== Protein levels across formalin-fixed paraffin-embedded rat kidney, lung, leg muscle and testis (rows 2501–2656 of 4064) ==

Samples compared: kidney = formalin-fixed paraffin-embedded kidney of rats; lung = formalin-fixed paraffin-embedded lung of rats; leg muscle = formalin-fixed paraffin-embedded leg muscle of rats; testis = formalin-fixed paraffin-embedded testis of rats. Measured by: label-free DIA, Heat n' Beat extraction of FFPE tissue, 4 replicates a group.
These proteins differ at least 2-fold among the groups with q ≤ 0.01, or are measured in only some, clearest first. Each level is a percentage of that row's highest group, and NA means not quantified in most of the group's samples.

- Casp7 – Caspase 7; kidney = 44, lung = 100, leg muscle = 33, testis = 33
- Prpf19 – Pre-mRNA-processing factor 19; kidney = 43, lung = 50, leg muscle = 42, testis = 100
- Ubxn6 – UBX domain protein 6; kidney = 16, lung = 21, leg muscle = 16, testis = 100
- Fxn – Frataxin, mitochondrial; kidney = 100, lung = 39, leg muscle = 71, testis = 69
- Epb41l5 – Band 4.1-like protein 5; kidney = 80, lung = 100, leg muscle = NA, testis = 38
- Cltb – Clathrin light chain B; kidney = 95, lung = 100, leg muscle = 55, testis = 46
- Hnrnpc; kidney = 70, lung = 74, leg muscle = 33, testis = 100
- Them4 – Acyl-coenzyme A thioesterase THEM4; kidney = 22, lung = NA, leg muscle = NA, testis = 100
- Snrpg – Small nuclear ribonucleoprotein G; kidney = 41, lung = 40, leg muscle = 38, testis = 100
- Efcab6 – EF-hand calcium binding domain 6; kidney = NA, lung = 34, leg muscle = NA, testis = 100
- Commd8 – COMM domain containing 8; kidney = 80, lung = 100, leg muscle = NA, testis = 20
- Rexo2 – Oligoribonuclease, mitochondrial; kidney = 29, lung = 63, leg muscle = 54, testis = 100
- Mdp1 – Magnesium-dependent phosphatase 1; kidney = 78, lung = 79, leg muscle = 100, testis = 37
- Kcnab2 – Voltage-gated potassium channel subunit beta-1; kidney = NA, lung = 100, leg muscle = NA, testis = 21
- Gaa – Lysosomal alpha-glucosidase; kidney = 100, lung = 36, leg muscle = 67, testis = 71
- Commd9 – COMM domain containing 9; kidney = 100, lung = 74, leg muscle = 53, testis = 35
- Vps35 – Vacuolar protein sorting-associated protein 35; kidney = 100, lung = 85, leg muscle = 41, testis = 67
- Rab6a; kidney = 73, lung = 96, leg muscle = 41, testis = 100
- Faah – Fatty-acid amide hydrolase 1; kidney = 49, lung = 33, leg muscle = NA, testis = 100
- Khsrp – Far upstream element-binding protein 2; kidney = 59, lung = 67, leg muscle = 38, testis = 100
- ENSRNOG00000066901 – Histone H2B; kidney = 100, lung = 81, leg muscle = 37, testis = 33
- Rab11fip5 – Rab11 family-interacting protein 5; kidney = 100, lung = 23, leg muscle = NA, testis = 45
- Plcb1 – 1-phosphatidylinositol 4,5-bisphosphate phosphodiesterase beta-1; kidney = 100, lung = 82, leg muscle = NA, testis = 27
- Itgb2 – Integrin beta; kidney = 20, lung = 100, leg muscle = 58, testis = NA
- Ighm – Immunoglobulin heavy constant epsilon; kidney = 25, lung = 100, leg muscle = 73, testis = NA
- Mrpl10 – Large ribosomal subunit protein uL10m; kidney = 100, lung = 36, leg muscle = 66, testis = 52
- H6pd; kidney = 88, lung = 100, leg muscle = 62, testis = 41
- Strn3 – Striatin-3; kidney = 48, lung = 68, leg muscle = 100, testis = 39
- Rbpms2 – RNA binding protein, mRNA processing factor 2; kidney = 100, lung = NA, leg muscle = NA, testis = 26
- Egfr – Receptor protein-tyrosine kinase; kidney = 28, lung = 46, leg muscle = 100, testis = 19
- Mrpl48 – Mitochondrial ribosomal protein L48; kidney = 100, lung = 21, leg muscle = 62, testis = 46
- Ppp6r2 – Protein phosphatase 6, regulatory subunit 2; kidney = 40, lung = 28, leg muscle = 40, testis = 100
- Abhd4 – (Lyso)-N-acylphosphatidylethanolamine lipase; kidney = 31, lung = 27, leg muscle = NA, testis = 100
- RMISv2 – Sequence of non-human internal spike peptides version 2; kidney = 53, lung = 33, leg muscle = 100, testis = 25
- Synpo2 – Synaptopodin-2; kidney = NA, lung = 100, leg muscle = 95, testis = 20
- As3mt – Arsenite methyltransferase; kidney = 100, lung = 58, leg muscle = 89, testis = 28
- Sfpq – Splicing factor proline/glutamine rich (Polypyrimidine tract binding protein associated); kidney = 66, lung = 81, leg muscle = 35, testis = 100
- Scarb2 – Lysosome membrane protein 2; kidney = 50, lung = 100, leg muscle = 70, testis = 41
- Hadha – Trifunctional enzyme subunit alpha, mitochondrial; kidney = 100, lung = 34, leg muscle = 76, testis = 78
- Pih1d1 – PIH1 domain-containing protein 1; kidney = 31, lung = 30, leg muscle = NA, testis = 100
- Cdc42ep2 – Cdc42 effector protein 2; kidney = NA, lung = 100, leg muscle = NA, testis = 27
- Arpc4 – Actin-related protein 2/3 complex subunit 4; kidney = 93, lung = 100, leg muscle = 51, testis = 32
- Riox2 – Bifunctional lysine-specific demethylase and histidyl-hydroxylase; kidney = 31, lung = 36, leg muscle = NA, testis = 100
- Prkaa2 – 5'-AMP-activated protein kinase catalytic subunit alpha-2; kidney = 39, lung = 25, leg muscle = 100, testis = NA
- Pde4dip – Myomegalin; kidney = 96, lung = 100, leg muscle = 27, testis = NA
- Stag2 – Cohesin subunit SA; kidney = 53, lung = 100, leg muscle = 67, testis = 25
- Mrps31 – Small ribosomal subunit protein mS31; kidney = 100, lung = 24, leg muscle = 93, testis = 44
- Galns – N-acetylgalactosamine-6-sulfatase; kidney = 88, lung = 100, leg muscle = 92, testis = 36
- Fech – Ferrochelatase; kidney = 57, lung = 51, leg muscle = 100, testis = 34
- Thbd – Thrombomodulin; kidney = 6, lung = 100, leg muscle = NA, testis = NA
- Adrm1 – Proteasomal ubiquitin receptor ADRM1; kidney = 47, lung = 38, leg muscle = 37, testis = 100
- Mrpl40 – Large ribosomal subunit protein mL40; kidney = 100, lung = 27, leg muscle = 68, testis = 51
- Tmtc3 – dolichyl-phosphate-mannose--protein mannosyltransferase; kidney = 57, lung = 100, leg muscle = 15, testis = 16
- Zmat2 – Zinc finger, matrin type 2; kidney = 100, lung = 20, leg muscle = NA, testis = 33
- Lias – Lipoyl synthase, mitochondrial; kidney = 100, lung = 96, leg muscle = NA, testis = 27
- Myl9 – Myosin light chain 9; kidney = 32, lung = 100, leg muscle = 47, testis = 31
- Pdxdc1 – Pyridoxal-dependent decarboxylase domain-containing protein 1; kidney = 55, lung = 42, leg muscle = NA, testis = 100
- Ppp1r9b – Neurabin-2; kidney = 34, lung = 85, leg muscle = 100, testis = 66
- Fbxw5 – F-box/WD repeat-containing protein 5; kidney = 18, lung = 52, leg muscle = 35, testis = 100
- Scrn2 – Secernin-2; kidney = 100, lung = 41, leg muscle = 40, testis = 43
- Prdx2 – Peroxiredoxin-2; kidney = 61, lung = 100, leg muscle = 40, testis = 69
- Tfrc – Transferrin receptor protein 1; kidney = 40, lung = 56, leg muscle = 91, testis = 100
- Ubtd2; kidney = NA, lung = 20, leg muscle = NA, testis = 100
- Cyfip1 – Cytoplasmic FMR1-interacting protein; kidney = 54, lung = 100, leg muscle = 33, testis = 22
- Ppp1r8; kidney = 32, lung = 58, leg muscle = NA, testis = 100
- Alg2 – Alpha-1,3/1,6-mannosyltransferase ALG2; kidney = 28, lung = 33, leg muscle = 40, testis = 100
- Irf2bpl – Probable E3 ubiquitin-protein ligase IRF2BPL; kidney = 88, lung = 100, leg muscle = NA, testis = 35
- Cops4 – COP9 signalosome complex subunit 4; kidney = 53, lung = 48, leg muscle = 74, testis = 100
- Snrpd3; kidney = 48, lung = 55, leg muscle = 33, testis = 100
- Ptgr1 – Prostaglandin reductase 1; kidney = 53, lung = 42, leg muscle = NA, testis = 100
- Impdh2 – Inosine-5'-monophosphate dehydrogenase 2; kidney = 34, lung = 100, leg muscle = 66, testis = 69
- Npl – N-acetylneuraminate lyase; kidney = 100, lung = 36, leg muscle = 26, testis = 39
- Ripor1 – Rho family-interacting cell polarization regulator 1; kidney = 34, lung = 100, leg muscle = NA, testis = NA
- Papola – Poly(A) polymerase; kidney = 26, lung = 55, leg muscle = NA, testis = 100
- Cdh11 – Cadherin 11; kidney = 84, lung = 100, leg muscle = NA, testis = 11
- Rmdn2 – Regulator of microtubule dynamics protein 2; kidney = 52, lung = 100, leg muscle = NA, testis = 33
- Rb1cc1 – RB1-inducible coiled-coil protein 1; kidney = NA, lung = 23, leg muscle = NA, testis = 100
- Rap2a; kidney = 35, lung = 100, leg muscle = 46, testis = 58
- Emc4 – ER membrane protein complex subunit 4; kidney = 90, lung = 45, leg muscle = 100, testis = 44
- Pnkd; kidney = 100, lung = NA, leg muscle = NA, testis = 28
- Mcm6 – DNA replication licensing factor MCM6; kidney = 23, lung = 29, leg muscle = 100, testis = 57
- Washc2 – WASH complex subunit 2; kidney = 100, lung = 90, leg muscle = NA, testis = 48
- Snrpc – U1 small nuclear ribonucleoprotein C; kidney = 39, lung = 57, leg muscle = 100, testis = 95
- Get3 – ATPase Get3; kidney = 65, lung = 43, leg muscle = 52, testis = 100
- Tpcn1 – Two pore calcium channel protein 1; kidney = 100, lung = 100, leg muscle = NA, testis = 28
- Slc12a7 – Solute carrier family 12 member 7; kidney = 100, lung = NA, leg muscle = NA, testis = 30
- Ten1 – TEN1 subunit of CST complex; kidney = 27, lung = 100, leg muscle = NA, testis = 43
- Ccdc6 – Coiled-coil domain containing 6; kidney = 100, lung = 42, leg muscle = 65, testis = 23
- Cmpk2 – UMP-CMP kinase 2, mitochondrial; kidney = 43, lung = 100, leg muscle = 28, testis = 27
- Hibch – 3-hydroxyisobutyryl-CoA hydrolase, mitochondrial; kidney = 100, lung = 33, leg muscle = 49, testis = 43
- Dnase2 – Deoxyribonuclease-2-alpha; kidney = 39, lung = 100, leg muscle = NA, testis = 23
- Rab3a – Ras-related protein Rab-3A; kidney = 52, lung = 39, leg muscle = 100, testis = 27
- Creg1 – Cellular repressor of E1A-stimulated genes 1; kidney = 100, lung = 33, leg muscle = 74, testis = 86
- Pura – Purine rich element binding protein A; kidney = 100, lung = 73, leg muscle = 58, testis = 43
- Srsf7 – Serine and arginine rich splicing factor 7; kidney = 39, lung = 45, leg muscle = 23, testis = 100
- Tardbp – TAR DNA-binding protein 43; kidney = 52, lung = 63, leg muscle = 36, testis = 100
- Hmgb2l2 – High mobility group protein B2; kidney = 24, lung = 77, leg muscle = 32, testis = 100
- Arpc1b – Actin-related protein 2/3 complex subunit 1B; kidney = 66, lung = 100, leg muscle = 37, testis = 17
- Sf3b5 – Splicing factor 3B subunit 5; kidney = 56, lung = 45, leg muscle = 36, testis = 100
- Trappc12 – Trafficking protein particle complex subunit 12; kidney = 36, lung = 40, leg muscle = 100, testis = 60
- Rnf2 – E3 ubiquitin-protein ligase RING2; kidney = 38, lung = 54, leg muscle = NA, testis = 100
- Col4a5 – Collagen type IV alpha 5 chain; kidney = 40, lung = 100, leg muscle = NA, testis = 27
- Degs1 – Sphingolipid delta(4)-desaturase DES1; kidney = 66, lung = 100, leg muscle = NA, testis = 31
- Sf3b2; kidney = 52, lung = 57, leg muscle = 42, testis = 100
- Slc9a1 – Sodium/hydrogen exchanger 1; kidney = 100, lung = 94, leg muscle = NA, testis = 35
- Mnda; kidney = 9, lung = 100, leg muscle = 74, testis = NA
- Glmp – Glycosylated lysosomal membrane protein; kidney = 100, lung = 47, leg muscle = NA, testis = 29
- Kdm1a; kidney = 69, lung = 91, leg muscle = 28, testis = 100
- Aarsd1 – Alanyl-tRNA editing protein Aarsd1; kidney = 90, lung = 43, leg muscle = 100, testis = 56
- Ablim3 – Actin binding LIM protein family, member 3; kidney = 29, lung = 100, leg muscle = NA, testis = NA
- Sort1 – Sortilin; kidney = 39, lung = 100, leg muscle = 33, testis = 86
- Magt1 – Dolichyl-diphosphooligosaccharide--protein glycosyltransferase subunit MAGT1; kidney = 82, lung = 88, leg muscle = 100, testis = 44
- Eefsec – Selenocysteine-specific elongation factor; kidney = 97, lung = 41, leg muscle = 46, testis = 100
- Gtpbp4; kidney = 36, lung = 55, leg muscle = 58, testis = 100
- Usp32 – Ubiquitin carboxyl-terminal hydrolase 32; kidney = 17, lung = 68, leg muscle = NA, testis = 100
- Gatad2a – GATA zinc finger domain containing 2A; kidney = 30, lung = 60, leg muscle = NA, testis = 100
- Agap3 – Arf-GAP with GTPase, ANK repeat and PH domain-containing protein 3; kidney = 57, lung = 100, leg muscle = NA, testis = 22
- Cfap300 – Cilia- and flagella-associated protein 300; kidney = NA, lung = 32, leg muscle = NA, testis = 100
- Eif4a3 – Eukaryotic initiation factor 4A-III; kidney = 52, lung = 56, leg muscle = 35, testis = 100
- Nrp1 – Neuropilin-1; kidney = 42, lung = 100, leg muscle = 49, testis = 17
- Mrpl16 – Large ribosomal subunit protein uL16m; kidney = 100, lung = 31, leg muscle = 88, testis = 51
- Lsm14b – LSM family member 14B; kidney = 30, lung = 41, leg muscle = NA, testis = 100
- Eprs1 – Bifunctional glutamate/proline--tRNA ligase; kidney = 67, lung = 47, leg muscle = 74, testis = 100
- Erp44; kidney = 100, lung = 69, leg muscle = 46, testis = 83
- Crk – Adapter molecule crk; kidney = 81, lung = 100, leg muscle = 65, testis = 41
- Psmg3 – Proteasome assembly chaperone 3; kidney = 29, lung = 32, leg muscle = NA, testis = 100
- Plekhh2 – Pleckstrin homology, MyTH4 and FERM domain containing H2; kidney = NA, lung = 32, leg muscle = NA, testis = 100
- RT1-Da; kidney = 38, lung = 100, leg muscle = 78, testis = NA
- Stn1 – CST complex subunit STN1; kidney = 48, lung = 100, leg muscle = 20, testis = 55
- Fcho2 – F-BAR domain only protein 2; kidney = 50, lung = 68, leg muscle = 100, testis = 27
- Ubr2 – E3 ubiquitin-protein ligase; kidney = 33, lung = 48, leg muscle = NA, testis = 100
- Pex14 – Peroxisomal membrane protein PEX14; kidney = 44, lung = 47, leg muscle = NA, testis = 100
- Nudt13 – NAD(P)H pyrophosphatase NUDT13, mitochondrial; kidney = 100, lung = NA, leg muscle = 23, testis = NA
- Wars1 – Tryptophan--tRNA ligase, cytoplasmic; kidney = 48, lung = 100, leg muscle = 45, testis = 56
- Mapre1 – Microtubule-associated protein RP/EB family member 1; kidney = 48, lung = 68, leg muscle = 37, testis = 100
- Lsm8; kidney = 43, lung = 57, leg muscle = 34, testis = 100
- Znrf2 – E3 ubiquitin-protein ligase ZNRF2; kidney = 25, lung = 33, leg muscle = 100, testis = 39
- Ift122 – Intraflagellar transport protein 122 homolog; kidney = NA, lung = 25, leg muscle = NA, testis = 100
- Pbdc1 – Polysaccharide biosynthesis domain containing 1; kidney = 42, lung = 64, leg muscle = 62, testis = 100
- Cstf1 – Cleavage stimulation factor subunit 1; kidney = 29, lung = 48, leg muscle = NA, testis = 100
- Borcs5 – BLOC-1-related complex subunit 5; kidney = 25, lung = 43, leg muscle = NA, testis = 100
- Fam98a – Protein FAM98A; kidney = 61, lung = 41, leg muscle = 100, testis = 100
- Prkca – Protein kinase C alpha type; kidney = 71, lung = 100, leg muscle = 71, testis = 33
- Larp7 – La-related protein 7; kidney = 38, lung = 60, leg muscle = NA, testis = 100
- Actb – Actin, cytoplasmic 1; kidney = 88, lung = 100, leg muscle = 32, testis = 46
- Zw10 – Centromere/kinetochore protein zw10 homolog; kidney = 35, lung = 55, leg muscle = NA, testis = 100
- Myo1f – Myosin IF; kidney = 100, lung = 66, leg muscle = 27, testis = 14
- Ppil1 – Peptidyl-prolyl cis-trans isomerase; kidney = 40, lung = 56, leg muscle = 46, testis = 100
- Triobp – TRIO and F-actin binding protein; kidney = 45, lung = 100, leg muscle = NA, testis = 40
- Actr1b – Actin related protein 1B; kidney = 100, lung = 84, leg muscle = 95, testis = 42
- Hmgn5 – High mobility group nucleosome-binding domain-containing protein 5; kidney = 42, lung = 83, leg muscle = 39, testis = 100
- Cyp2d26 – Cytochrome P450 2D26; kidney = 100, lung = 27, leg muscle = NA, testis = NA
- Mlkl – Mixed lineage kinase domain-like protein; kidney = 28, lung = 100, leg muscle = NA, testis = NA
- Arfip1 – ADP-ribosylation factor interacting protein 1; kidney = 92, lung = 100, leg muscle = 32, testis = 65
- Osbpl6 – Oxysterol-binding protein; kidney = NA, lung = 100, leg muscle = NA, testis = 30
- Cisd2 – CDGSH iron sulfur domain 2; kidney = 100, lung = 97, leg muscle = 99, testis = 43